Proteome of Streptococcus pneumoniae carriage isolates BHN100 and BHN418 in nasal-mimicking media at exponential and stationary phase [1-195 of 783]

Two pneumococcal carriage isolates, BHN100 (serotype 19F) and BHN418 (serotype 6B), were grown in three media. These were a glucose-rich chemically defined medium, the same medium with metal ion concentrations measured in human nasal fluid, and a version that also has nasal monosaccharide levels in place of abundant glucose. Whole-cell proteomes were sampled in exponential phase at 2 h and in stationary phase, which was reached at 6 or 8 h depending on strain and medium. Proteins were matched against a combined pangenome of both strains, so some proteins exist in only one isolate.

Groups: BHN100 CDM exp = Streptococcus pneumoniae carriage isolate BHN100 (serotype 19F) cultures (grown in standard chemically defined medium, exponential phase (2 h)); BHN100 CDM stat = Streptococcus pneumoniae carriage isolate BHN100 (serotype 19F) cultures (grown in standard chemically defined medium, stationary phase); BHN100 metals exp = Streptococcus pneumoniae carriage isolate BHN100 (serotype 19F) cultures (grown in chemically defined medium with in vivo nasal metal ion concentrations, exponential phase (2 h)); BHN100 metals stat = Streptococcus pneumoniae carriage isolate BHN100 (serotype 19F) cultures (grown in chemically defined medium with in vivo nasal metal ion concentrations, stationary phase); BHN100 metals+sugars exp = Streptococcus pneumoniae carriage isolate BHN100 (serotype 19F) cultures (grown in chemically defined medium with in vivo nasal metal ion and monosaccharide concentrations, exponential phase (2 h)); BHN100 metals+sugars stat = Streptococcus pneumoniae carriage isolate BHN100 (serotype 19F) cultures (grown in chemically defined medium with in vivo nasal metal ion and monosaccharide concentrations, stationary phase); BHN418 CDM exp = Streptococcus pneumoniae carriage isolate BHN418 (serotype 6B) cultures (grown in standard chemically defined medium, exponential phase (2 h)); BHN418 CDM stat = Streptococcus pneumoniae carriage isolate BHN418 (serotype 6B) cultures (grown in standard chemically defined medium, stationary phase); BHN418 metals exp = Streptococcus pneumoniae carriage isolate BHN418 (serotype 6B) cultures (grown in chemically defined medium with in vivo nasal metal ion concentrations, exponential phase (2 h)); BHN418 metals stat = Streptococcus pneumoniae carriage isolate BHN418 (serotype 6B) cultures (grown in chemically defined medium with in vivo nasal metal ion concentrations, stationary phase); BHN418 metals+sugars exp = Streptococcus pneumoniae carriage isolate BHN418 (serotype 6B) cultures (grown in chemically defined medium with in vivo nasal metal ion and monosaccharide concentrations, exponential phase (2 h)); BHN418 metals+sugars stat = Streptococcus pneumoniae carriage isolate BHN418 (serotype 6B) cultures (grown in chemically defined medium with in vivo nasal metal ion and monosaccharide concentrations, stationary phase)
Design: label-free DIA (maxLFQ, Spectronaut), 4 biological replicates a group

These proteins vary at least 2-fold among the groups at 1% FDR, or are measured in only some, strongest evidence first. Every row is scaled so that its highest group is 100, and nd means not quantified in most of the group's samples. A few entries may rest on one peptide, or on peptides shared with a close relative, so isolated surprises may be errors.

gene or accession,protein name,BHN100 CDM exp,BHN100 CDM stat,BHN100 metals exp,BHN100 metals stat,BHN100 metals+sugars exp,BHN100 metals+sugars stat,BHN418 CDM exp,BHN418 CDM stat,BHN418 metals exp,BHN418 metals stat,BHN418 metals+sugars exp,BHN418 metals+sugars stat
BHN100_02043,UDP-N-acetylglucosamine 2-epimerase,100,67,67,54,57,43,1,<1,<1,<1,<1,1
BHN100_01549,Tyrosine-protein kinase CpsD,98,65,100,50,44,46,<1,<1,<1,<1,<1,<1
BHN418_00539,Tyrosine-protein kinase CpsD,<1,2,1,4,7,5,97,100,87,69,90,70
BHN100_01547,N-acetylglucosaminyldiphosphoundecaprenol N-acetyl-beta-D-mannosaminyltransferase,100,92,54,60,45,56,2,<1,2,<1,<1,2
BHN100_01360,Sialidase A,2,2,2,2,7,100,2,1,2,2,2,7
BHN100_01546,hypothetical protein,100,64,41,57,74,53,2,4,4,3,3,4
BHN100_02060,Phosphate-binding protein PstS 2,<1,2,18,100,7,5,3,5,14,22,13,11
BHN418_00124,hypothetical protein,<1,1,2,1,6,3,19,48,30,100,35,27
BHN418_00543,hypothetical protein,<1,5,3,3,8,10,76,92,100,91,86,81
BHN100_01550,putative capsular polysaccharide biosynthesis protein YwqC,92,68,100,63,54,32,2,2,6,3,2,5
BHN100_01350,Putative ABC transporter substrate-binding protein YesO,3,3,4,3,12,100,2,2,2,2,6,52
BHN100_00372,Manganese import ATP-binding protein ScaC,9,10,71,64,78,64,4,8,73,67,100,82
BHN418_01295,Vitamin B12 import ATP-binding protein BtuD,1,1,2,1,2,1,5,100,4,42,2,21
BHN100_01140,Alpha-glycerophosphate oxidase,2,<1,2,<1,10,69,4,2,3,<1,17,100
BHN418_01852,hypothetical protein,<1,2,<1,3,4,7,46,100,79,93,86,92
BHN100_01069,N-acetylneuraminate lyase,2,2,2,2,18,100,2,1,1,1,1,2
BHN100_00231,Methionine--tRNA ligase,25,17,15,17,38,100,2,3,3,2,2,3
BHN100_01218,"Ornithine carbamoyltransferase, catabolic",6,2,4,1,41,100,3,2,2,2,8,32
BHN100_00284,Beta-galactosidase,5,6,5,4,10,100,3,3,4,3,4,32
BHN100_01534,Putative ribosomal N-acetyltransferase YdaF,52,60,100,84,61,73,1,5,11,6,7,5
BHN100_00281,hypothetical protein,<1,<1,<1,1,11,100,<1,<1,1,<1,2,27
BHN418_01688,tRNA (adenine(22)-N(1))-methyltransferase,<1,5,3,3,19,3,100,58,95,48,55,57
BHN100_01217,Arginine deiminase,4,2,5,1,34,100,3,2,5,2,6,30
BHN100_02070,5-formyltetrahydrofolate cyclo-ligase,2,4,<1,9,7,6,70,100,55,41,40,37
BHN100_01482,Anaerobic ribonucleoside-triphosphate reductase,8,57,7,58,12,10,4,100,9,64,11,10
BHN100_00966,"L-2,4-diaminobutyrate decarboxylase",17,18,8,16,22,100,5,2,2,4,3,4
BHN100_01929,PTS system sorbose-specific EIIB component,4,3,2,3,16,84,3,2,6,3,12,100
BHN100_00279,hypothetical protein,3,6,40,57,100,55,4,6,38,44,56,26
BHN100_01348,L-arabinose transport system permease protein AraQ,3,3,2,2,9,100,3,3,3,3,8,52
BHN100_00193,Immunoglobulin A1 protease,83,58,66,59,87,100,5,8,7,6,10,11
BHN100_00735,hypothetical protein,17,25,14,16,21,100,5,2,4,2,2,4
BHN100_00141,V-type sodium ATPase catalytic subunit A,3,6,3,4,22,100,2,2,4,3,2,3
BHN100_00282,PTS system galactitol-specific EIIC component,1,6,2,6,10,100,<1,2,3,4,6,48
BHN100_00238,Formate acetyltransferase,6,14,8,8,12,100,6,18,6,10,7,87
BHN100_01065,scyllo-inositol 2-dehydrogenase (NAD(+)),3,4,5,3,14,100,2,2,3,2,2,3
BHN100_01746,Maltose/maltodextrin-binding protein,4,3,6,3,29,100,6,4,7,6,28,93
BHN100_01139,Glycerol kinase,3,2,5,3,16,91,7,3,7,2,19,100
BHN418_00643,hypothetical protein,3,3,7,4,7,5,32,48,44,62,100,98
BHN100_01899,Lactococcin-G-processing and transport ATP-binding protein LagD,<1,1,1,1,7,100,2,2,2,2,2,4
BHN100_01344,N-acetylneuraminate lyase,2,4,5,5,13,100,2,4,4,5,11,63
BHN418_00538,putative capsular polysaccharide biosynthesis protein YwqC,2,5,4,9,6,8,83,83,83,68,100,70
BHN418_00542,hypothetical protein,1,6,20,5,21,9,66,65,65,73,100,80
BHN418_00886,hypothetical protein,<1,9,9,17,14,18,18,43,38,41,41,100
BHN418_00350,hypothetical protein,<1,11,2,7,4,4,9,87,14,100,14,30
BHN100_01605,hypothetical protein,65,82,43,88,52,100,10,6,7,3,6,5
BHN100_01377,FMN reductase,4,9,7,8,7,4,62,100,61,74,55,66
BHN100_01747,hypothetical protein,2,4,<1,3,20,100,2,4,7,4,30,82
BHN100_01060,V-type proton ATPase subunit E,2,2,4,<1,17,100,4,3,2,2,5,4
BHN418_01296,hypothetical protein,<1,<1,2,<1,5,3,5,100,4,73,2,20
BHN100_00976,hypothetical protein,27,19,57,100,38,58,12,8,12,13,11,9
BHN418_00355,hypothetical protein,3,5,8,5,7,7,10,100,7,79,6,13
BHN418_00128,hypothetical protein,3,8,10,10,11,8,41,74,59,100,52,45
BHN100_00963,hypothetical protein,15,15,12,14,31,100,2,3,5,4,5,8
BHN100_00978,hypothetical protein,17,16,66,100,36,57,5,7,9,10,8,8
BHN100_00280,hypothetical protein,7,5,7,5,17,100,9,4,3,5,6,21
BHN100_01219,Carbamate kinase 1,6,3,2,3,33,100,3,3,4,6,9,44
BHN100_02002,Trans-2-decenoyl-[acyl-carrier-protein] isomerase,50,100,23,50,3,2,34,81,24,35,1,2
BHN100_01352,Putative N-acetylmannosamine-6-phosphate 2-epimerase,3,5,4,4,15,100,5,4,6,4,11,52
BHN100_01792,Galactose-6-phosphate isomerase subunit LacA,16,10,15,7,18,100,11,10,13,15,16,93
BHN100_00965,hypothetical protein,10,14,7,13,25,100,1,5,3,5,4,4
BHN100_01351,PTS system glucose-specific EIICBA component,<1,3,2,5,6,100,4,3,3,9,9,76
BHN100_01690,PTS system glucose-specific EIICBA component,4,4,4,4,29,100,4,4,7,4,32,76
BHN100_01813,Glucose-1-phosphate adenylyltransferase,18,18,19,11,20,100,29,17,21,18,25,92
BHN100_01456,hypothetical protein,68,21,53,23,9,3,100,22,76,13,31,4
BHN100_01793,Galactose-6-phosphate isomerase subunit LacB,13,8,8,6,17,100,10,10,14,13,18,82
BHN100_00035,hypothetical protein,28,55,31,19,74,100,5,3,7,4,4,4
BHN100_00374,Manganese ABC transporter substrate-binding lipoprotein,11,20,81,73,100,60,6,8,75,57,71,69
BHN100_00938,Aldehyde-alcohol dehydrogenase,5,9,9,15,21,76,9,11,9,83,23,100
BHN418_01915,Modification methylase DpnIIA,2,15,9,16,25,33,64,100,86,75,95,79
BHN100_02064,Phosphate-specific transport system accessory protein PhoU,2,5,10,100,8,8,2,6,9,17,10,8
BHN418_00544,hypothetical protein,5,5,14,11,10,6,94,79,69,64,100,65
BHN100_00222,hypothetical protein,100,96,94,74,83,70,11,12,10,8,6,17
BHN100_01918,Phosphoribosylglycinamide formyltransferase,42,5,7,23,29,21,9,<1,19,73,100,33
BHN100_01869,Pullulanase,8,9,7,8,20,100,9,8,15,12,20,71
BHN100_00941,Lichenan permease IIC component,<1,75,<1,8,4,16,1,100,6,21,7,17
BHN100_00446,Glutamine-binding periplasmic protein,17,16,16,13,6,8,37,100,25,40,15,24
BHN100_01384,putative protein YhaP,28,100,13,52,36,93,2,10,5,8,7,5
BHN100_00977,putative ABC transporter ATP-binding protein,27,17,100,89,29,47,15,6,15,12,8,7
BHN100_00499,Ribitol-5-phosphate cytidylyltransferase,13,16,22,13,8,11,68,56,52,100,35,50
BHN100_00626,Sensor protein CitS,72,92,58,100,63,75,2,4,10,6,9,3
BHN100_00123,Alcohol dehydrogenase 1,5,9,7,11,20,78,4,11,10,42,14,100
BHN100_01736,hypothetical protein,83,100,5,57,57,42,3,6,1,6,3,13
BHN100_00066,Pneumolysin,76,100,46,79,11,11,34,83,26,50,7,11
BHN100_01385,Multidrug efflux system ATP-binding protein,36,100,35,62,37,100,5,12,8,14,4,9
BHN100_01795,"Tagatose 1,6-diphosphate aldolase",17,11,24,10,21,100,16,12,18,19,20,85
BHN418_00354,2-[(L-alanin-3-ylcarbamoyl)methyl]-2-hydroxybutanedioate decarboxylase,4,4,3,3,5,4,14,100,12,89,5,20
BHN100_01895,Arginine-binding extracellular protein ArtP,8,9,6,8,7,12,30,100,26,49,14,20
BHN100_00811,Petrobactin-binding protein YclQ,100,88,13,29,15,26,68,52,11,13,13,16
BHN100_00331,Lipoprotein LipO,5,5,10,6,7,6,11,11,10,9,8,100
BHN100_00861,hypothetical protein,81,71,32,100,92,50,12,4,11,3,5,4
BHN100_01371,Bacitracin transport ATP-binding protein BcrA,<1,2,1,2,3,2,4,5,1,6,19,100
BHN100_01799,6-phospho-beta-galactosidase,3,6,8,6,12,68,5,8,8,7,10,100
BHN100_01748,Maltose transport system permease protein MalG,5,5,6,4,21,100,5,5,9,6,31,99
BHN100_01221,Putative dipeptidase,4,8,3,5,32,100,6,4,7,6,7,39
BHN100_01084,hypothetical protein,100,76,85,75,72,81,23,12,22,13,18,27
BHN100_00150,DNA protection during starvation protein,50,81,78,100,77,53,10,15,17,25,11,11
BHN100_01798,PTS system lactose-specific EIICB component,4,5,5,4,19,100,6,6,10,7,10,40
BHN100_00274,Vitamin B12 import ATP-binding protein BtuD,63,85,100,62,77,61,17,9,21,13,18,21
BHN418_01252,Immunoglobulin A1 protease,13,14,19,16,23,18,66,64,85,76,98,100
BHN100_00300,Immunoglobulin A1 protease,63,100,46,56,38,43,8,12,15,11,11,15
BHN100_01600,hypothetical protein,72,70,58,48,55,100,12,9,8,9,14,9
BHN418_00370,hypothetical protein,2,17,24,13,19,16,59,79,82,100,81,72
BHN418_00499,hypothetical protein,5,3,4,2,8,5,69,98,69,91,70,100
BHN100_01928,Beta-galactosidase,2,6,5,8,13,100,4,9,11,8,11,68
BHN418_00541,General stress protein A,6,18,14,11,12,12,100,76,71,70,93,53
BHN100_01058,Autolysin,6,7,4,9,9,7,13,33,21,100,31,33
BHN100_00235,hypothetical protein,53,37,100,24,28,22,10,5,6,8,9,6
BHN100_01349,Lactose transport system permease protein LacF,2,8,13,4,18,100,4,8,10,14,12,68
BHN100_01812,Glycogen biosynthesis protein GlgD,15,16,14,11,22,100,28,17,22,21,29,76
BHN100_01933,Putative tagatose-6-phosphate ketose/aldose isomerase,9,8,15,8,19,99,11,8,16,10,15,100
BHN100_00249,4-hydroxymandelate oxidase,18,19,15,18,19,62,19,29,16,21,16,100
BHN100_00875,hypothetical protein,93,48,100,36,56,75,45,13,33,13,24,49
BHN100_01691,Maltose 6'-phosphate phosphatase,3,7,5,5,42,100,4,8,17,7,89,67
BHN100_01815,NADP-dependent glyceraldehyde-3-phosphate dehydrogenase,56,100,52,61,19,18,46,70,31,31,16,12
BHN100_00967,2-succinylbenzoate--CoA ligase,23,20,22,17,32,100,8,5,9,7,11,12
BHN100_01891,hypothetical protein,20,16,35,33,3,1,7,10,15,100,1,2
BHN418_01294,hypothetical protein,3,11,10,7,11,9,7,100,13,79,9,22
BHN100_00190,hypothetical protein,7,3,7,4,8,35,30,23,26,30,33,100
BHN100_00037,Oligosaccharide 4-alpha-D-glucosyltransferase,6,12,45,23,31,17,100,97,81,78,70,79
BHN100_00044,hypothetical protein,2,5,4,8,4,11,4,6,10,28,16,100
BHN100_01207,hypothetical protein,12,7,31,8,11,9,79,64,100,49,53,44
BHN100_00960,putative ATP-dependent Clp protease ATP-binding subunit,6,7,12,13,7,15,7,7,9,14,6,100
BHN100_00910,Alcohol dehydrogenase,19,35,21,28,37,100,9,10,10,20,22,61
BHN100_01324,Arginine repressor,100,67,79,79,91,78,24,11,30,16,32,19
BHN100_01882,hypothetical protein,4,20,3,13,12,24,7,31,13,100,26,46
BHN100_00877,hypothetical protein,100,49,90,48,88,68,41,10,19,11,42,22
BHN100_01225,L-fucose isomerase,6,14,<1,13,17,21,3,8,2,6,15,100
BHN100_00017,Putative endo-beta-N-acetylglucosaminidase,42,100,33,70,43,87,14,12,13,7,9,13
BHN100_01814,"1,4-alpha-glucan branching enzyme GlgB",6,11,9,10,23,100,5,9,12,11,13,30
BHN100_00900,hypothetical protein,40,18,74,80,22,3,29,15,41,100,12,4
BHN100_00954,hypothetical protein,1,4,16,7,2,6,28,100,36,20,16,20
BHN418_01329,PTS system lactose-specific EIICB component,1,5,2,3,5,3,5,7,6,5,7,100
BHN100_00828,Galactokinase,9,10,13,7,26,76,11,11,12,16,18,100
BHN418_01135,hypothetical protein,21,11,16,14,61,38,44,14,78,20,100,44
BHN418_01656,DNA protection during starvation protein,5,8,4,9,5,6,16,39,36,100,30,32
BHN100_00546,hypothetical protein,75,57,38,100,37,22,1,7,4,8,18,7
BHN100_02081,Maltodextrin phosphorylase,14,11,27,8,58,92,31,18,25,29,92,100
BHN100_01930,hypothetical protein,2,7,5,4,20,100,4,4,5,3,10,94
BHN100_00266,Branched-chain amino acid transport system 2 carrier protein,27,22,16,16,16,12,100,76,55,46,43,32
BHN418_00817,hypothetical protein,6,9,11,8,14,11,21,34,21,100,23,21
BHN418_00540,hypothetical protein,3,5,7,5,6,15,53,63,50,71,100,50
BHN100_01535,PanD maturation factor,52,82,45,100,47,70,12,9,2,19,6,25
BHN100_00995,PTS system beta-glucoside-specific EIIBCA component,12,25,4,32,22,20,25,100,21,53,22,30
BHN100_01410,hypothetical protein,67,100,72,65,58,72,23,9,23,14,13,16
BHN100_00068,hypothetical protein,35,71,14,100,7,9,5,32,18,65,8,7
BHN100_01008,Trehalose import ATP-binding protein SugC,15,15,23,14,23,100,25,19,23,20,28,96
BHN418_01692,Transketolase,3,28,15,21,29,32,30,100,79,79,94,53
BHN418_00537,Tyrosine-protein phosphatase CpsB,13,16,11,23,19,8,53,64,100,61,67,60
BHN100_01026,HTH-type transcriptional regulator RpiR,3,15,8,11,22,100,6,7,9,8,7,15
BHN100_01067,hypothetical protein,4,7,6,6,22,100,7,7,9,8,9,14
BHN100_00847,hypothetical protein,10,16,8,18,35,82,17,15,36,34,34,100
BHN100_01878,hypothetical protein,18,11,18,8,42,46,11,9,14,12,25,100
BHN100_01483,hypothetical protein,5,68,8,42,6,9,5,100,8,61,6,22
BHN100_02007,Malonyl CoA-acyl carrier protein transacylase,71,72,41,70,19,11,55,100,51,97,20,19
BHN100_00909,N-acetylgalactosamine-6-phosphate deacetylase,18,20,28,22,25,100,33,27,31,63,34,87
BHN100_02042,Glucose-1-phosphate thymidylyltransferase,100,81,99,72,71,74,28,26,31,25,20,20
BHN100_00832,hypothetical protein,100,53,55,56,77,62,3,18,22,6,18,32
BHN100_01719,PTS system fructose-specific EIIABC component,21,10,47,7,7,12,100,9,86,7,7,17
BHN100_01066,Sialidase B,3,4,6,5,11,100,5,5,3,4,6,5
BHN100_01931,PTS system mannose-specific EIID component,3,6,9,3,14,100,2,3,2,2,6,68
BHN100_00466,Glucosamine-6-phosphate deaminase,20,15,27,21,23,100,32,34,42,43,33,82
BHN100_01343,Beta-glucoside kinase,3,6,11,11,16,100,6,6,9,7,8,65
BHN100_00874,hypothetical protein,88,47,74,35,59,100,27,10,35,23,44,69
BHN100_01745,Endo-alpha-N-acetylgalactosaminidase,12,16,13,18,19,100,12,13,15,21,20,65
BHN100_01230,PTS system fructose-specific EIIB component,4,4,4,4,6,6,5,5,9,4,9,100
BHN100_01133,Secreted 45 kDa protein,21,15,29,26,8,5,23,15,18,100,7,7
BHN100_00846,hypothetical protein,2,23,13,32,34,89,15,16,21,48,44,100
BHN100_01233,L-fuculose phosphate aldolase,2,7,13,13,11,22,10,15,18,17,23,100
BHN100_01894,Macrolide export ATP-binding/permease protein MacB,19,26,17,13,19,100,16,15,14,10,12,58
BHN100_01275,hypothetical protein,15,34,23,56,74,100,4,6,9,7,14,6
BHN100_01362,Cephalosporin-C deacetylase,15,12,9,8,27,100,13,9,6,4,7,25
BHN100_01893,hypothetical protein,15,30,11,15,24,100,16,23,17,16,17,62
BHN100_00378,hypothetical protein,27,79,28,59,100,83,2,8,18,9,9,5
BHN100_01744,Oligopeptide-binding protein SarA,66,25,65,39,38,28,87,30,100,37,75,41
BHN100_00233,hypothetical protein,15,28,12,24,28,100,4,11,5,15,9,10
BHN418_01320,hypothetical protein,17,21,24,22,33,22,67,37,95,58,100,66
BHN100_01717,Lactose phosphotransferase system repressor,23,13,65,8,5,12,69,9,100,11,8,17
BHN100_00069,hypothetical protein,35,100,34,66,9,10,22,84,29,52,12,10
BHN100_00336,"Glucan 1,6-alpha-glucosidase",19,19,19,21,63,100,20,18,19,26,49,70
BHN100_01042,hypothetical protein,48,39,47,31,14,13,100,49,61,41,28,20
BHN100_01402,Methionyl-tRNA formyltransferase,50,83,40,47,26,42,43,100,33,42,29,37
BHN100_01598,hypothetical protein,73,100,48,75,56,56,17,11,23,14,12,27
BHN100_01224,Alcohol dehydrogenase 2,3,13,7,9,10,15,6,24,8,16,16,100
BHN418_00501,hypothetical protein,7,11,11,14,24,21,72,90,99,63,100,73
BHN418_01285,Transcriptional regulatory protein DegU,41,34,3,44,36,70,58,100,44,70,64,87
BHN100_00172,hypothetical protein,98,97,100,85,55,81,32,44,31,31,25,38
BHN100_01063,hypothetical protein,6,9,3,5,17,100,3,3,1,4,3,8
BHN100_00493,hypothetical protein,14,11,4,26,71,30,39,55,42,51,100,79
BHN100_01718,Tagatose-6-phosphate kinase,30,13,83,10,10,14,100,9,87,8,9,18
BHN418_00696,hypothetical protein,12,25,4,42,49,29,63,100,50,73,85,85
BHN100_01957,N-alpha-acetyltransferase RimI,62,57,100,16,59,50,7,7,9,5,8,4
BHN100_00001,Serine recombinase PinR,55,65,23,82,74,100,7,8,15,13,25,31
BHN100_02013,Acetyl-coenzyme A carboxylase carboxyl transferase subunit beta,52,78,13,69,13,15,25,100,27,70,19,14
BHN100_01337,Sortase A,93,41,78,27,67,19,100,51,72,61,66,19
BHN100_00140,V-type sodium ATPase subunit B,7,11,12,8,23,100,9,8,8,7,8,14

Capsule biosynthesis proteins such as the tyrosine kinase CpsD split cleanly by strain, as expected for two serotypes with different capsule loci. In BHN100, sialic acid and galactose catabolism is strongly induced in stationary phase in the metal-and-sugar medium: sialidase A, N-acetylneuraminate lyase, beta-galactosidase and a tagatose-6-phosphate kinase all peak there. The manganese importer ScaC is far lower in the standard medium than in either nasal-metal medium in both strains, consistent with scarcer manganese in the adapted media.